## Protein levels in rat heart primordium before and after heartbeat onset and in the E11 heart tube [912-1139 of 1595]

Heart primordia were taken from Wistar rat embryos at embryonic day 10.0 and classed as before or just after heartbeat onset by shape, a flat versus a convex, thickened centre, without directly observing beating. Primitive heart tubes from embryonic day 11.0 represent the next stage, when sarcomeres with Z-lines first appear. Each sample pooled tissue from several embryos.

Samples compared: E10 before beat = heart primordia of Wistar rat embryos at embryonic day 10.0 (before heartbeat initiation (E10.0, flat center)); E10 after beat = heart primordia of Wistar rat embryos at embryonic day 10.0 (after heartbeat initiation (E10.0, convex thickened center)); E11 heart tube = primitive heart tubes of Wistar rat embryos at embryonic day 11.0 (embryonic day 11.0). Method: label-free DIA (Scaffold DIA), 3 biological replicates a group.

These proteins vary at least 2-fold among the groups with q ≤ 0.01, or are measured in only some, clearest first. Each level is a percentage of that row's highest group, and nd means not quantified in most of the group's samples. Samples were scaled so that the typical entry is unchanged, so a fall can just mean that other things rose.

| gene | description | E10 before beat | E10 after beat | E11 heart tube |
| --- | --- | --- | --- | --- |
| Msi1 | RNA-binding protein Musashi homolog 1 | 92 | 100 | 38 |
| Rftn1 | Raftlin lipid raft linker 1 | 31 | 35 | 100 |
| Ndufv2 | NADH dehydrogenase [ubiquinone] flavoprotein 2, mitochondrial | 39 | 50 | 100 |
| Xpnpep1 | Xaa-Pro aminopeptidase 1 | 51 | 48 | 100 |
| Lgals3 | Galectin-3 | 100 | 76 | 28 |
| Zkscan8 | Zinc finger protein 192 (Predicted), isoform CRA_a | 87 | 100 | 32 |
| Sdha | Succinate dehydrogenase [ubiquinone] flavoprotein subunit, mitochondrial | 44 | 41 | 100 |
| Keap1 | Kelch-like ECH-associated protein 1 | 43 | 44 | 100 |
| Bcl2l11 | Bcl-2-like protein 11 | 87 | 100 | 30 |
| Dpp8 | Dipeptidylpeptidase 8 | 27 | 41 | 100 |
| Inppl1 | Phosphatidylinositol 3,4,5-trisphosphate 5-phosphatase 2 | 47 | 50 | 100 |
| Ndufv1 | NADH dehydrogenase [ubiquinone] flavoprotein 1, mitochondrial | 45 | 41 | 100 |
| Llgl1 | Lethal(2) giant larvae protein homolog 1 | 91 | 100 | 46 |
| Pfkfb1 | 6-phosphofructo-2-kinase/fructose-2,6-bisphosphatase 1 | 29 | 26 | 100 |
| Uqcrc2 | Cytochrome b-c1 complex subunit 2, mitochondrial | 49 | 48 | 100 |
| Ccdc51 | Mitochondrial potassium channel | 42 | 32 | 100 |
| Fmnl3 | Formin-like 3 | 89 | 100 | 23 |
| Mindy4 | Ubiquitin carboxyl-terminal hydrolase MINDY | 87 | 100 | 24 |
| Abcg2 | Broad substrate specificity ATP-binding cassette transporter ABCG2 | 32 | 34 | 100 |
| Ciao3 | Cytosolic iron-sulfur assembly component 3 | 47 | 46 | 100 |
| Dapk1 | Non-specific serine/threonine protein kinase | 88 | 100 | 29 |
| Stau2 | Double-stranded RNA-binding protein Staufen homolog 2 | 41 | 44 | 100 |
| Tle3 | Transducin-like enhancer protein 3 | 100 | 100 | 40 |
| Sh3bp5l | RCG34685, isoform CRA_b | 97 | 100 | 29 |
| Lnpep | Leucyl-cystinyl aminopeptidase | 45 | 45 | 100 |
| Hmgcs2 | Hydroxymethylglutaryl-CoA synthase, mitochondrial | 62 | 100 | 21 |
| Lrig2 | Leucine-rich repeats and immunoglobulin-like domains 2 | 76 | 100 | 18 |
| Msl2 | MSL complex subunit 2 | 61 | 100 | 30 |
| Maged2 | MAGE family member D2 | 38 | 45 | 100 |
| Dync2li1 | Cytoplasmic dynein 2 light intermediate chain 1 | 99 | 100 | 34 |
| Cux1 | Homeobox protein cut-like 1 | 31 | 31 | 100 |
| Oit3 | Oncoprotein-induced transcript 3 protein | 26 | 35 | 100 |
| Igfbp4 | Insulin-like growth factor-binding protein 4 | 52 | 34 | 100 |
| M0R746 | Uncharacterized protein | 100 | 91 | 35 |
| Nfkb1 | Nuclear factor NF-kappa-B p105 subunit | 48 | 20 | 100 |
| Abracl | ABRA C-terminal-like protein | 43 | 48 | 100 |
| Npat | Nuclear protein in the AT region (Predicted) | 100 | 97 | 25 |
| Dld | Dihydrolipoyl dehydrogenase, mitochondrial | 45 | 45 | 100 |
| Ing1 | Inhibitor of growth protein | 100 | 94 | 24 |
| Ugp2 | UTP--glucose-1-phosphate uridylyltransferase | 45 | 45 | 100 |
| Chchd3 | Coiled-coil-helix-coiled-coil-helix domain containing 3 (Predicted), isoform CRA_a | 47 | 40 | 100 |
| Dnaja4 | DnaJ (Hsp40) homolog, subfamily A, member 4 | 38 | 38 | 100 |
| Flot1 | Flotillin-1 | 42 | 43 | 100 |
| Tnks1bp1 | Tankyrase 1-binding protein 1 | 100 | 99 | 43 |
| Rilpl1 | RILP-like protein 1 | 41 | 41 | 100 |
| Cox6b1 | Cytochrome c oxidase subunit | 48 | 37 | 100 |
| Nnt | Proton-translocating NAD(P)(+) transhydrogenase | 47 | 49 | 100 |
| Lamc1 | Laminin subunit gamma 1 | 48 | 50 | 100 |
| Padi2 | Protein-arginine deiminase type-2 | 98 | 100 | 34 |
| Hsdl1 | Inactive hydroxysteroid dehydrogenase-like protein 1 | 44 | 46 | 100 |
| Polr3g | RNA polymerase III subunit G | 100 | 94 | 30 |
| Pask | PAS domain containing serine/threonine kinase, isoform CRA_a | 96 | 100 | 38 |
| Dcaf4 | DDB1 and CUL4-associated factor 4 | 84 | 100 | 29 |
| Ndufs4 | NADH dehydrogenase [ubiquinone] iron-sulfur protein 4, mitochondrial | 50 | 48 | 100 |
| Sema3a | Semaphorin-3A | 27 | 56 | 100 |
| Grsf1 | G-rich RNA sequence-binding factor 1 | 43 | 40 | 100 |
| Mtfp1 | Mitochondrial 18 kDa protein | 34 | 42 | 100 |
| Pold3 | DNA polymerase delta subunit 3 | 87 | 100 | 46 |
| Psme2 | Proteasome activator complex subunit 2 | 46 | 42 | 100 |
| Sec23a | Protein transport protein SEC23 | 50 | 48 | 100 |
| Gbp2 | Guanylate-binding protein 2 | 75 | 100 | 27 |
| Nudt3 | Diphosphoinositol polyphosphate phosphohydrolase 1 | 48 | 51 | 100 |
| Pcyox1l | Pcyox1l protein | 40 | 45 | 100 |
| Serpina3n | Serine protease inhibitor A3N | 100 | 90 | 30 |
| Lamb1 | Laminin subunit beta 1 | 46 | 47 | 100 |
| LOC100912599 | NADH dehydrogenase [ubiquinone] iron-sulfur protein 6, mitochondrial | 49 | 38 | 100 |
| Ndrg1 | Protein NDRG1 | 100 | 80 | 33 |
| Col5a2 | Collagen type V alpha 2 chain | 34 | 33 | 100 |
| Efnb2 | Ephrin B2 | 83 | 100 | 30 |
| Cep76 | Centrosomal protein of 76 kDa | 53 | 35 | 100 |
| Saraf | Store-operated calcium entry-associated regulatory factor | 36 | 35 | 100 |
| Igh-1a | Ig gamma-2B chain C region | 83 | 100 | 35 |
| Nudt19 | Acyl-coenzyme A diphosphatase NUDT19 | 46 | 26 | 100 |
| Ighm | Immunoglobulin heavy constant mu | 100 | 58 | 29 |
| Galt | Galactose-1-phosphate uridylyltransferase | 46 | 44 | 100 |
| Hccs | Holocytochrome c-type synthase | 34 | 34 | 100 |
| Sh3glb1 | Endophilin-B1 | 43 | 47 | 100 |
| Dtymk | dTMP kinase | 100 | 96 | 39 |
| Alad | Delta-aminolevulinic acid dehydratase | 43 | 48 | 100 |
| Grip1 | Glutamate receptor-interacting protein 1 | 22 | 27 | 100 |
| LOC108348145 | Zinc finger protein 7-like | 22 | 28 | 100 |
| Nek4 | NIMA (Never in mitosis gene a)-related expressed kinase 4 | 72 | 100 | 29 |
| Sirt5 | NAD-dependent protein deacylase sirtuin-5, mitochondrial | 42 | 35 | 100 |
| Magi1 | Membrane-associated guanylate kinase, WW and PDZ domain-containing protein 1 | 47 | 47 | 100 |
| Celf2 | CUGBP Elav-like family member 2 | 36 | 32 | 100 |
| Dusp11 | RNA/RNP complex-1-interacting phosphatase | 100 | 81 | 34 |
| Plek | Pleckstrin | 48 | 31 | 100 |
| Apool | MICOS complex subunit | 46 | 46 | 100 |
| Pclaf | PCNA-associated factor | 100 | 95 | 44 |
| Ndufa10 | NADH dehydrogenase [ubiquinone] 1 alpha subcomplex subunit 10, mitochondrial | 48 | 44 | 100 |
| Ripor1 | Rho family-interacting cell polarization regulator 1 | 48 | 50 | 100 |
| Fkbp9 | Peptidyl-prolyl cis-trans isomerase FKBP9 | 50 | 55 | 100 |
| Pus3 | Pseudouridine synthase 3 | 95 | 100 | 34 |
| Ptpn13 | Tyrosine-protein phosphatase non-receptor type 13 | 97 | 100 | 37 |
| Hdac4 | Histone deacetylase 4 | 100 | 95 | 31 |
| Tle4 | Transducin-like enhancer protein 4 | 100 | 93 | 35 |
| Opa1 | Dynamin-like GTPase OPA1, mitochondrial | 53 | 47 | 100 |
| Jcad | Junctional cadherin 5-associated | 46 | 47 | 100 |
| Plekhg2 | Pleckstrin homology and RhoGEF domain-containing G2 | 25 | 45 | 100 |
| Cetn2 | Centrin 2 | 100 | 98 | 43 |
| Kdm4c | Lysine demethylase 4C | 87 | 100 | 23 |
| Ilk | Scaffold protein ILK | 47 | 48 | 100 |
| Cenpf | Centromere protein F | 100 | 100 | 39 |
| Ndufb5 | Complex I-SGDH | 46 | 47 | 100 |
| Fuca1 | Tissue alpha-L-fucosidase | 73 | 100 | 36 |
| Arl15 | ADP-ribosylation factor-like GTPase 15 | 44 | 49 | 100 |
| Phc2 | Polyhomeotic homolog 2 | 75 | 100 | 24 |
| Dgkd | Diacylglycerol kinase | 32 | 25 | 100 |
| Ska3 | SKA complex subunit 3 | 100 | 88 | 37 |
| Bcap29 | B-cell receptor-associated protein | 38 | 39 | 100 |
| Stk3 | Serine/threonine-protein kinase 3 | 44 | 48 | 100 |
| Afap1 | Actin filament-associated protein 1 | 35 | 41 | 100 |
| Sqor | Sqrdl protein | 100 | 72 | 25 |
| Hsd11b2 | 11-beta-hydroxysteroid dehydrogenase type 2 | 100 | 92 | 35 |
| Rnf14 | RBR-type E3 ubiquitin transferase | 26 | 38 | 100 |
| rCG_21066 |  | 100 | 78 | 29 |
| Eml3 | EMAP-like 3 | 83 | 100 | 25 |
| Cdca8 | Borealin | 82 | 100 | 37 |
| Cmc2 | COX assembly mitochondrial protein | 58 | 37 | 100 |
| LOC100911660 | Lymphocyte-specific helicase-like | 100 | 95 | 30 |
| Cp | Ceruloplasmin | 100 | 99 | 37 |
| Senp1 | SUMO-specific peptidase 1 | 93 | 100 | 36 |
| Wnk2 | Non-specific serine/threonine protein kinase | 34 | 34 | 100 |
| Znf260 | Zinc finger protein 260 | 100 | 71 | 31 |
| Abhd14b | Putative protein-lysine deacylase ABHD14B | 100 | 100 | 44 |
| Ptprm | Protein-tyrosine-phosphatase | nd | 25 | 100 |
| Slc4a2 | Anion exchange protein 2 | 86 | 100 | 38 |
| AABR07060872.1 | Ig-like domain-containing protein | 98 | 100 | 31 |
| Cs | Citrate synthase, mitochondrial | 49 | 52 | 100 |
| Ube3d | E3 ubiquitin-protein ligase E3D | 100 | 99 | 38 |
| Oscp1 | Protein OSCP1 | 98 | 100 | 26 |
| Cdkn1b | Cyclin-dependent kinase inhibitor 1B | 45 | 28 | 100 |
| E2f5 | Transcription factor E2F5 | 100 | 98 | 28 |
| L2hgdh | L-2-hydroxyglutarate dehydrogenase | 45 | 47 | 100 |
| Add2 | Beta-adducin | 38 | 26 | 100 |
| Rad51 | DNA repair protein RAD51 homolog | 100 | 100 | 47 |
| Rcor3 | REST corepressor 3 | 32 | 52 | 100 |
| Flii | FLII, actin-remodeling protein | 45 | 49 | 100 |
| Tbc1d13 | TBC1 domain family, member 13 | 47 | 53 | 100 |
| AABR07018132.1 | LINE-1 retrotransposable element ORF1 protein | 37 | 36 | 100 |
| Chaf1b | Chromatin assembly factor 1 subunit B | 100 | 97 | 50 |
| AABR07013425.1 | LINE-1 retrotransposable element ORF1 protein | 37 | 36 | 100 |
| Egflam | Pikachurin | 35 | 36 | 100 |
| Zzef1 | Zinc finger ZZ-type and EF-hand domain-containing 1 | 39 | 41 | 100 |
| Ube2s | Ubiquitin-conjugating enzyme E2 S | 100 | 95 | 48 |
| Prepl | Prolyl endopeptidase-like | 38 | 33 | 100 |
| Coq9 | Ubiquinone biosynthesis protein COQ9, mitochondrial | 37 | 33 | 100 |
| Daam1 | Dishevelled associated activator of morphogenesis 1 (Predicted) | 40 | 42 | 100 |
| Dusp6 | Dual specificity protein phosphatase 6 | 100 | 97 | 29 |
| Cdc7 | Cell division cycle 7 | 80 | 100 | 30 |
| Hspa12b | Heat shock protein family A (Hsp70) member 12B | 43 | 53 | 100 |
| Mex3a | Mex-3 RNA binding family member A | 100 | 99 | 46 |
| Papss2 | 3'-phosphoadenosine-5'-phosphosulfate synthase | 32 | 39 | 100 |
| Ston2 | Stonin-2 | 78 | 100 | 31 |
| Pdxp | Chronophin | 45 | 44 | 100 |
| Wdr81 | WD repeat-containing protein 81 | 100 | 90 | 42 |
| Fam177a1 | Family with sequence similarity 177, member A1 | 100 | 91 | 22 |
| Ndufc2 | NADH dehydrogenase [ubiquinone] 1 subunit C2 | 51 | 45 | 100 |
| Prkab2 | 5'-AMP-activated protein kinase subunit beta-2 | 28 | 29 | 100 |
| Aldh5a1 | Succinate-semialdehyde dehydrogenase, mitochondrial | 44 | 44 | 100 |
| Rexo1 | RNA exonuclease 1 homolog | 77 | 24 | 100 |
| Fkbp5 | Peptidylprolyl isomerase | 93 | 100 | 48 |
| Rabggtb | Geranylgeranyl transferase type-2 subunit beta | 47 | 49 | 100 |
| Gbe1 | 1,4-alpha-glucan branching enzyme | 41 | 43 | 100 |
| Snapc4 | Small nuclear RNA-activating complex, polypeptide 4 | 100 | 95 | 31 |
| Knop1 | Lysine-rich nucleolar protein 1 | 100 | 93 | 46 |
| Man1a1 | alpha-1,2-Mannosidase | 37 | 38 | 100 |
| Gfm1 | Elongation factor G, mitochondrial | 40 | 46 | 100 |
| Cst3 | Cystatin-C | 44 | 42 | 100 |
| Zfp532 | Zinc finger protein 532 | 95 | 100 | 45 |
| Frem2 | FRAS1-related extracellular matrix 2 | 82 | 100 | 46 |
| Shb | SH2 domain-containing adaptor protein B | 100 | 76 | 23 |
| Mbd2 | Methyl-CpG-binding domain protein 2 | 35 | 40 | 100 |
| Mga | MAX dimerization protein MGA | 97 | 100 | 49 |
| Rabl2 | RAB, member of RAS oncogene family-like 2 | 100 | 91 | 42 |
| Bgn | Biglycan | 25 | 24 | 100 |
| Sapcd2 | RCG45912, isoform CRA_b | 99 | 100 | 23 |
| Dcaf11 | DDB1- and CUL4-associated factor 11 | 37 | 40 | 100 |
| Sh3pxd2a | SH3 and PX domains 2A | 31 | 33 | 100 |
| Rusf1 | RUS family member 1 | 29 | 36 | 100 |
| Wdr73 | Neuromedin B (Predicted), isoform CRA_d | 100 | 90 | 37 |
| Ppp3ca | Protein phosphatase 3 catalytic subunit alpha | 49 | 53 | 100 |
| Tango6 | Transport and golgi organization 6 homolog | 100 | 97 | 44 |
| Ptgfrn | Prostaglandin F2 receptor negative regulator | 49 | 45 | 100 |
| Kctd3 | Potassium channel tetramerisation domain containing 3 | 45 | 40 | 100 |
| Eif4ebp1 | Eukaryotic translation initiation factor 4E-binding protein 1 | 27 | 52 | 100 |
| Ndufb8 | NADH dehydrogenase [ubiquinone] 1 beta subcomplex subunit 8, mitochondrial | 25 | 50 | 100 |
| Fnbp1l | Formin-binding protein 1-like | 100 | 100 | 43 |
| Prelp | Prolargin | 100 | 25 | nd |
| Cluap1 | Clusterin-associated protein 1 | 91 | 100 | 45 |
| Ppp3cb | Serine/threonine-protein phosphatase 2B catalytic subunit beta isoform | 35 | 34 | 100 |
| Gins1 | GINS complex subunit 1 | 100 | 71 | 26 |
| Mcrip1 | Mapk-regulated corepressor-interacting protein 1 | 90 | 100 | 44 |
| Flna | Filamin A | 100 | 97 | 39 |
| Prex1 | Phosphatidylinositol-3,4,5-trisphosphate-dependent Rac exchange factor 1 | 97 | 100 | 48 |
| Psph | Phosphoserine phosphatase | 53 | 44 | 100 |
| Aqp1 | Aquaporin-1 | 33 | 26 | 100 |
| Ogfr | Opioid growth factor receptor | 100 | 89 | 43 |
| Donson | DNA replication fork stabilization factor DONSON | 100 | 96 | 29 |
| Cnnm3 | Cyclin and CBS domain divalent metal cation transport mediator 3 | 100 | 95 | 34 |
| Egfr | Receptor protein-tyrosine kinase | 62 | 100 | 31 |
| Cdc42ep1 | Cdc42 effector protein 1 | 46 | 53 | 100 |
| Slc25a20 | Mitochondrial carnitine/acylcarnitine carrier protein | 54 | 45 | 100 |
| Ctsb | Cathepsin B | 56 | 44 | 100 |
| Med26 | Cofactor required for Sp1 transcriptional activation subunit 7 | 100 | 99 | 35 |
| Cer1 | Cerberus 1, DAN family BMP antagonist | 100 | 25 | nd |
| Dab2ip | Disabled homolog 2-interacting protein | 49 | 57 | 100 |
| Ndufa7 | Complex I-B14.5a | 50 | 50 | 100 |
| Ralb | Ras-related protein Ral-B | 45 | 37 | 100 |
| Chd1 | DNA helicase | 100 | 96 | 49 |
| LOC100911305 | Methionine--tRNA ligase | 25 | 38 | 100 |
| Mapk9 | Mitogen-activated protein kinase 9 | 39 | 45 | 100 |
| LOC683897 | Similar to Protein C6orf203 | 38 | 48 | 100 |
| Zbed5 | Zinc finger BED-type containing 5 | 100 | 86 | 50 |
| Efemp2 | EGF-containing fibulin extracellular matrix protein 2 | 46 | 30 | 100 |
| Ift27 | Intraflagellar transport 27 | 83 | 100 | 43 |
| RGD1597339 | RCG48016, isoform CRA_c | 100 | 84 | 48 |
| Mthfr | Methylenetetrahydrofolate reductase | 100 | 95 | 36 |
| Thbs1 | Thrombospondin 1 | 43 | 37 | 100 |
| Bend3 | BEN domain-containing 3 | 100 | 87 | 41 |
| Plpp3 | Phospholipid phosphatase 3 | 100 | 94 | 39 |
| Ero1a | ERO1-like protein alpha | 43 | 44 | 100 |
| Spindoc | LOC361719 (Predicted) | 100 | 83 | 36 |
| H1fx | H1.10 linker histone | 100 | 99 | 46 |
| Cycs | Cytochrome c, somatic | 44 | 37 | 100 |
| Taf7 | TATA-box binding protein associated factor 7 | 100 | 97 | 50 |
| Hba1 | Hemoglobin subunit alpha-1/2 | 39 | 29 | 100 |
| Carmil1 | Capping protein regulator and myosin 1 linker 1 | 89 | 100 | 47 |